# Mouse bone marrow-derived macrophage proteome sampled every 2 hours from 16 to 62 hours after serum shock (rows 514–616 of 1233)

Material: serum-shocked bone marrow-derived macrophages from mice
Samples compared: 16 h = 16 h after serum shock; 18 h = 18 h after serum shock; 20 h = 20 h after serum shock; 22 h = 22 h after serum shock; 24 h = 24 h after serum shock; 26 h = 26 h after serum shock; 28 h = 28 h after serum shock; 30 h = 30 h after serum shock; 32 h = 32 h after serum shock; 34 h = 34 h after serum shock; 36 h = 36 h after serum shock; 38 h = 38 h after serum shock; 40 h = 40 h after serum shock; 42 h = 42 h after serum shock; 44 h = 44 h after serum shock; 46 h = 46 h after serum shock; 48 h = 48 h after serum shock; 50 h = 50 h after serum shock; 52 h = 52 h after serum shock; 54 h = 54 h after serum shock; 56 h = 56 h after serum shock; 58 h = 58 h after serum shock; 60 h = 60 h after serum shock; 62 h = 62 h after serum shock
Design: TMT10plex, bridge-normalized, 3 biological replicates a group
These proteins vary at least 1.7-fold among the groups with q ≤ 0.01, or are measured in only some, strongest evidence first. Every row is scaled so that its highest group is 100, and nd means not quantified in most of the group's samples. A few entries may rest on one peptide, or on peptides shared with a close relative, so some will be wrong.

gene	protein	16 h	18 h	20 h	22 h	24 h	26 h	28 h	30 h	32 h	34 h	36 h	38 h	40 h	42 h	44 h	46 h	48 h	50 h	52 h	54 h	56 h	58 h	60 h	62 h
Ythdf2	YTH domain-containing family protein 2	100	97	86	95	79	71	66	74	66	60	65	68	60	51	58	64	57	58	64	58	54	56	61	59
Rtp4	Receptor-transporting protein 4	100	55	59	66	42	40	41	52	35	37	34	nd	38	30	32	34	29	nd	26	32	29	34	36	34
Ccpg1	Cell cycle progression protein 1	37	39	59	52	62	49	71	74	81	80	79	77	77	86	87	97	100	81	81	76	73	81	91	71
Bphl	Serine hydrolase BPHL	65	53	58	65	65	70	73	70	66	68	82	82	90	92	99	84	90	93	91	89	89	80	100	97
Fosl2	Fos-related antigen 2	100	82	81	nd	63	60	50	nd	40	54	50	48	41	nd	nd	nd	35	35	nd	nd	nd	31	nd	28
Cebpz	CCAAT/enhancer-binding protein zeta	99	91	95	100	100	90	84	80	89	68	76	78	72	64	68	59	54	58	68	63	58	67	64	58
Ncapd3	Condensin-2 complex subunit D3	81	93	96	85	86	87	83	89	100	84	72	74	75	79	69	69	65	54	65	54	55	54	30	47
Ppt1	Palmitoyl-protein thioesterase 1	55	59	53	50	63	54	50	53	62	46	46	54	50	56	65	58	56	70	82	83	86	73	99	100
Mgat5	Alpha-1,6-mannosylglycoprotein 6-beta-N-acetylglucosaminyltransferase A	76	88	100	83	80	69	70	72	69	67	55	51	55	54	45	52	61	51	56	54	57	63	40	46
Cd48	CD48 antigen	40	50	54	47	56	49	52	53	52	50	59	62	75	70	74	66	70	81	72	79	81	69	100	72
Aga	N(4)-(beta-N-acetylglucosaminyl)-L-asparaginase	31	39	28	38	21	29	34	34	22	33	43	35	35	41	48	46	31	30	53	45	74	52	85	100
Gna15	Guanine nucleotide-binding protein subunit alpha-15	95	100	94	87	82	62	76	74	81	nd	71	76	61	56	55	52	69	63	52	56	49	60	33	50
Hscb	Iron-sulfur cluster co-chaperone protein HscB	55	62	59	56	65	62	62	67	67	68	66	78	71	79	79	80	75	84	82	89	92	89	98	100
Znf593	Zinc finger protein 593	89	100	90	86	77	85	80	68	67	66	66	65	63	56	62	60	62	64	57	57	52	55	56	55
Riox2	Ribosomal oxygenase 2	93	86	100	82	81	83	80	74	70	78	71	63	65	52	59	47	52	50	50	51	56	57	48	47
Rabl2	Rab-like protein 2A	45	49	53	49	64	55	nd	57	nd	76	nd	nd	88	78	90	78	86	nd	82	85	99	96	98	100
Pam	Peptidyl-glycine alpha-amidating monooxygenase	89	91	84	100	73	83	65	65	49	55	nd	53	38	42	49	56	52	51	54	40	49	51	55	51
Rab9a	Ras-related protein Rab-9A	51	55	51	53	60	58	57	56	59	67	65	63	72	75	75	84	100	83	79	75	87	78	92	94
C1qa	Complement C1q subcomponent subunit A	55	56	48	50	43	50	46	55	49	39	47	48	54	75	75	69	69	75	70	72	68	64	100	78
Tanc1	Protein TANC1	95	97	100	91	83	83	86	83	87	84	79	74	71	63	68	62	69	67	51	56	62	62	46	58
Aamdc	Mth938 domain-containing protein	47	51	48	51	56	59	66	66	63	77	64	80	69	80	72	91	76	83	87	84	83	81	100	82
Plbd2	Putative phospholipase B-like 2	43	46	56	48	51	59	54	58	63	63	51	58	61	68	68	60	88	72	84	90	93	91	100	98
Znf629	Zinc finger protein 629	42	48	45	47	nd	50	nd	65	nd	75	nd	nd	nd	92	83	86	94	nd	100	72	84	87	86	nd
Gas6	Growth arrest-specific protein 6	46	50	63	73	78	85	93	92	89	92	100	94	90	87	91	92	74	70	83	85	84	84	75	63
Hmbox1	Homeobox-containing protein 1	45	52	52	55	47	58	53	58	51	58	62	66	59	69	75	87	69	70	100	91	77	78	99	75
Slc16a10	Monocarboxylate transporter 10	100	71	96	92	77	74	67	66	73	76	55	46	51	49	46	33	47	39	42	42	55	53	30	36
Cdc34	Ubiquitin-conjugating enzyme E2 R1	92	97	91	100	76	71	66	59	66	57	60	58	56	54	51	53	60	55	60	53	47	55	56	58
Hsph1	Heat shock protein 105 kDa	83	100	92	93	83	78	76	73	69	61	72	67	66	60	63	58	61	58	56	54	55	54	59	60
Cdk2	Cyclin-dependent kinase 2	86	91	95	94	100	98	95	83	93	76	87	94	88	73	70	58	56	64	68	66	64	70	48	57
Btd	Biotinidase	56	55	58	54	65	61	64	63	62	69	66	60	72	77	71	87	74	71	78	84	87	84	100	84
Slc29a3	Equilibrative nucleoside transporter 3	50	42	46	41	46	46	59	56	54	68	59	43	57	64	70	58	79	73	77	84	84	100	82	65
Dnaja1	DnaJ homolog subfamily A member 1	96	92	85	100	89	80	76	71	70	43	67	70	59	62	62	64	65	58	66	75	55	50	68	65
Gdap2	Ganglioside-induced differentiation-associated protein 2	59	59	60	58	57	60	66	67	69	76	67	66	76	84	89	84	83	84	96	100	98	94	91	91
Mthfd2	Bifunctional methylenetetrahydrofolate dehydrogenase/cyclohydrolase, mitochondrial	86	100	92	90	92	86	71	81	73	85	71	74	88	55	43	57	54	48	54	51	43	62	34	44
Prxl2b	Prostamide/prostaglandin F synthase	51	50	59	50	66	49	61	56	63	68	62	64	73	81	72	67	79	84	97	100	93	98	80	85
Sult1a1	Sulfotransferase 1A1	30	35	25	39	23	36	38	44	44	37	49	44	45	66	46	nd	53	68	53	100	72	55	65	91
Gnai2	Guanine nucleotide-binding protein G(i) subunit alpha-2	55	45	52	56	58	53	52	49	53	59	84	64	66	80	74	72	81	85	64	66	64	68	76	100
Jun	Transcription factor Jun	92	100	85	77	85	63	55	56	50	57	37	62	43	58	43	39	39	38	51	42	37	48	52	43
Cyp4v2	Cytochrome P450 4V2	48	41	51	45	55	62	62	63	62	67	68	75	76	63	80	62	66	75	81	80	99	92	65	100
Clec4a3	Q8JZX6_MOUSE C-type lectin domain family 4, member a3	nd	30	21	nd	25	33	45	40	49	35	46	35	nd	86	58	nd	nd	37	69	100	64	63	nd	nd
Morc3	MORC family CW-type zinc finger protein 3	100	89	85	96	94	85	84	79	81	71	76	77	74	69	69	73	65	65	61	66	59	59	56	62
Hebp1	Heme-binding protein 1	54	53	51	46	60	65	68	71	67	71	73	72	75	81	83	86	71	96	83	85	85	80	93	100
Lrp12	Low-density lipoprotein receptor-related protein 12	100	86	86	77	84	57	49	57	43	49	56	58	46	41	37	30	57	45	49	50	48	60	37	48
Entpd7	Ectonucleoside triphosphate diphosphohydrolase 7	98	100	96	96	87	69	70	59	67	62	47	49	50	37	49	38	39	34	43	45	50	45	34	40
Slc12a4	Solute carrier family 12 member 4	85	88	100	94	90	89	81	77	80	83	69	65	67	68	64	58	64	58	59	59	64	60	53	60
Pla2g15	Lysosomal phospholipase A and acyltransferase	48	49	49	52	55	57	50	56	53	48	67	59	56	62	67	65	77	73	77	91	75	57	100	79
Man2a2	Alpha-mannosidase 2x	48	44	52	45	35	55	59	60	56	63	72	52	67	91	78	78	76	78	94	100	87	100	79	72
Clec4d	C-type lectin domain family 4 member D	81	84	100	76	67	nd	nd	51	nd	55	nd	nd	nd	41	50	43	nd	nd	43	44	47	38	50	56
Mrto4	mRNA turnover protein 4 homolog	97	90	100	97	97	86	75	72	75	85	79	75	78	65	75	65	69	64	59	63	67	69	55	55
Jmjd6	Bifunctional arginine demethylase and lysyl-hydroxylase JMJD6	100	95	89	99	86	90	85	78	79	85	85	65	71	67	69	67	62	62	63	58	61	54	56	49
Ctss	Cathepsin S	33	34	29	33	28	30	29	26	26	28	40	35	34	47	48	43	42	33	47	49	56	53	66	100
Q91V76	Ester hydrolase C11orf54 homolog	53	52	55	53	55	59	60	59	58	61	67	66	74	71	76	74	65	76	84	91	83	79	96	100
Nol6	Nucleolar protein 6	100	89	100	91	91	88	91	83	84	74	76	77	70	63	69	62	66	69	63	58	65	65	53	70
DSCC1	Sister chromatid cohesion protein DCC1	91	100	93	87	79	89	92	69	87	78	87	84	72	61	46	60	71	62	58	63	60	58	47	44
Phf19	PHD finger protein 19	64	65	84	nd	72	67	nd	nd	100	73	64	nd	65	nd	nd	nd	38	nd	nd	nd	nd	nd	nd	nd
Gm2a	Ganglioside GM2 activator	34	38	40	34	38	39	45	42	39	48	41	49	41	57	57	57	67	57	59	66	73	60	98	100
Spns1	Protein spinster homolog 1	44	47	54	50	57	44	53	53	60	61	52	55	65	62	73	49	76	72	84	79	100	98	70	90
Selenon	Selenoprotein N	90	95	100	87	82	84	77	80	82	83	65	72	63	56	63	56	56	53	53	50	55	60	48	47
Etfdh	Electron transfer flavoprotein-ubiquinone oxidoreductase, mitochondrial	64	55	58	61	66	69	71	66	74	76	88	79	80	88	83	84	100	85	86	86	86	85	86	86
Irf2bpl	Probable E3 ubiquitin-protein ligase IRF2BPL	93	100	87	82	82	78	78	66	68	60	62	60	53	51	68	59	52	56	50	44	47	49	55	44
Acy1	Aminoacylase-1	56	63	64	63	65	63	70	70	70	85	76	77	83	82	80	83	88	85	100	94	94	97	88	96
Stat1	Signal transducer and activator of transcription	100	86	78	87	83	77	75	77	73	68	71	72	54	49	58	66	62	54	49	51	49	51	50	56
Cmklr1	Chemerin-like receptor 1	24	24	25	nd	30	23	36	nd	41	32	39	46	46	nd	nd	nd	59	65	nd	nd	nd	78	nd	100
Ifit3	Interferon-induced protein with tetratricopeptide repeats 3	100	64	60	70	62	56	59	63	58	59	56	62	42	37	48	49	47	54	36	42	36	42	36	49
Ccr1	C-C chemokine receptor type 1	100	72	72	66	79	64	77	65	64	76	54	43	43	51	65	38	45	37	37	37	48	51	38	25
Cd14	Monocyte differentiation antigen CD14	100	87	72	77	84	75	69	69	67	62	61	67	53	53	53	52	48	61	37	44	39	34	49	46
Asb6	Ankyrin repeat and SOCS box protein 6	100	92	92	90	79	77	69	72	71	65	61	64	59	56	58	55	53	58	61	63	62	62	47	69
Prelid1	PRELI domain-containing protein 1, mitochondrial	92	100	86	76	59	61	45	52	48	52	42	44	nd	nd	42	42	nd	45	nd	nd	44	46	nd	48
Nmrk1	Nicotinamide riboside kinase 1	46	45	44	47	49	53	63	59	65	64	64	61	75	73	73	67	73	70	100	94	86	89	95	99
Enpp4	Bis(5'-adenosyl)-triphosphatase enpp4	53	51	52	58	43	46	50	59	46	45	52	62	45	59	61	63	nd	76	77	83	72	77	100	81
R3hdm4	R3H domain-containing protein 4	41	49	51	49	62	68	84	80	93	100	98	88	80	67	98	100	89	84	78	74	95	91	74	90
Pomp	Proteasome maturation protein	90	100	93	85	65	70	57	63	56	52	41	62	52	54	41	54	47	44	58	68	53	57	55	50
Acad12	Acyl-Coenzyme A dehydrogenase family, member 12	60	49	48	42	61	62	66	59	66	67	70	60	72	82	81	67	80	91	89	98	95	100	89	82
Eif2ak2	Interferon-induced, double-stranded RNA-activated protein kinase	100	82	69	86	75	78	67	75	61	44	62	60	63	56	58	51	52	53	58	58	49	51	53	56
Snx10	Sorting nexin-10	100	92	87	84	78	70	64	65	65	71	55	55	59	52	61	48	56	53	61	59	70	68	48	56
Esf1	ESF1 homolog	88	100	95	85	82	73	72	74	76	60	63	64	49	58	55	62	67	60	58	67	64	66	65	61
Ifi30	Gamma-interferon-inducible lysosomal thiol reductase	33	31	40	29	41	42	59	44	46	45	51	37	73	43	62	53	66	54	75	90	100	67	85	61
Per1	Period circadian protein homolog 1	47	47	58	51	78	74	79	90	81	100	69	57	55	53	49	51	52	58	71	66	76	72	65	60
Arln	Sarcoplasmic/endoplasmic reticulum calcium ATPase regulator ARLN	99	93	100	93	79	83	80	81	89	83	61	76	61	51	56	nd	64	51	49	54	53	68	38	38
Serpinb6a	Serpin B6	54	59	57	56	63	68	65	64	67	69	69	71	81	78	79	77	68	81	86	89	85	88	100	100
Myo5a	Unconventional myosin-Va	59	59	54	59	61	65	62	68	67	60	71	75	72	83	87	93	83	93	94	98	83	79	90	100
Ldhb	L-lactate dehydrogenase B chain	51	46	63	59	60	60	60	66	61	70	73	62	69	71	82	75	72	87	84	82	85	86	100	88
Sdhb	Succinate dehydrogenase [ubiquinone] iron-sulfur subunit, mitochondrial	54	54	48	56	57	59	61	57	59	62	77	71	78	82	84	94	80	84	69	77	70	71	96	100
Tmem106b	Transmembrane protein 106B	41	49	45	46	43	50	54	55	52	50	51	67	49	63	58	59	70	78	77	57	78	82	77	100
Ncaph	Condensin complex subunit 2	100	99	87	89	89	90	85	81	85	78	76	93	76	71	57	76	62	60	62	65	56	55	55	50
Serpinb1a	Leukocyte elastase inhibitor A	51	42	51	47	52	44	53	57	50	57	54	49	76	67	62	78	78	85	85	82	87	85	82	100
Wdr76	WD repeat-containing protein 76	89	77	100	94	73	83	75	73	68	69	67	59	63	57	54	65	58	48	54	42	51	51	57	48
Utp3	Something about silencing protein 10	81	91	100	84	82	76	77	78	74	75	68	69	58	61	52	58	58	58	59	55	61	60	59	50
Herc6	E3 ISG15--protein ligase Herc6	100	68	74	60	60	63	67	48	54	52	41	nd	43	33	43	44	38	nd	38	39	41	52	31	36
Rab20	Ras-related protein Rab-20	66	53	54	52	47	42	42	37	43	47	50	44	51	47	50	41	55	55	58	71	68	68	64	100
Lilrb4a	Leukocyte immunoglobulin-like receptor subfamily B member 4A	78	65	100	90	77	72	70	48	47	62	61	55	46	36	48	29	39	37	42	36	40	69	34	56
Ahsa2	Activator of 90 kDa heat shock protein ATPase homolog 2	90	100	82	79	72	78	80	75	79	67	78	61	65	57	65	56	59	59	55	51	56	54	42	56
Tnfsf9	Tumor necrosis factor ligand superfamily member 9	nd	100	97	nd	67	76	51	nd	36	46	43	34	nd	nd	29	nd	nd	19	nd	nd	19	19	nd	nd
Ifit1	Antiviral innate immune response effector IFIT1	100	60	70	69	85	59	64	65	56	73	68	58	49	40	61	45	42	53	37	39	41	49	36	44
Atg4a	Cysteine protease ATG4A	88	100	92	79	85	69	77	71	76	71	59	59	59	54	57	46	50	55	59	54	58	59	43	41
Naa40	N-alpha-acetyltransferase 40	92	93	100	92	98	90	82	83	78	71	71	69	75	65	57	57	52	64	58	56	59	52	43	58
Rrp12	RRP12-like protein	98	100	97	86	84	78	77	78	77	67	70	66	61	61	59	61	66	59	59	51	58	54	47	47
Dhps	Deoxyhypusine synthase	87	100	86	87	75	71	62	60	56	63	60	52	50	44	53	49	65	51	49	46	51	54	55	57
Utp14a	U3 small nucleolar RNA-associated protein 14 homolog A	88	100	87	72	76	74	64	64	62	63	55	56	56	53	49	47	48	54	54	57	51	54	50	54
Dnase1l1	Deoxyribonuclease-1-like 1	37	38	42	39	47	57	63	57	65	69	67	58	56	100	68	66	69	64	63	69	75	71	72	71
Lyz1	Lysozyme C-1	26	19	28	27	30	37	38	35	37	43	45	47	30	45	63	54	nd	50	81	81	83	83	100	97
Ercc6l	DNA excision repair protein ERCC-6-like	84	98	100	91	100	97	87	89	98	82	90	78	84	67	60	65	63	66	61	58	60	56	51	47
Ero1b	ERO1-like protein beta	82	100	93	87	85	88	88	91	82	83	78	66	72	60	63	63	66	61	58	54	61	58	52	55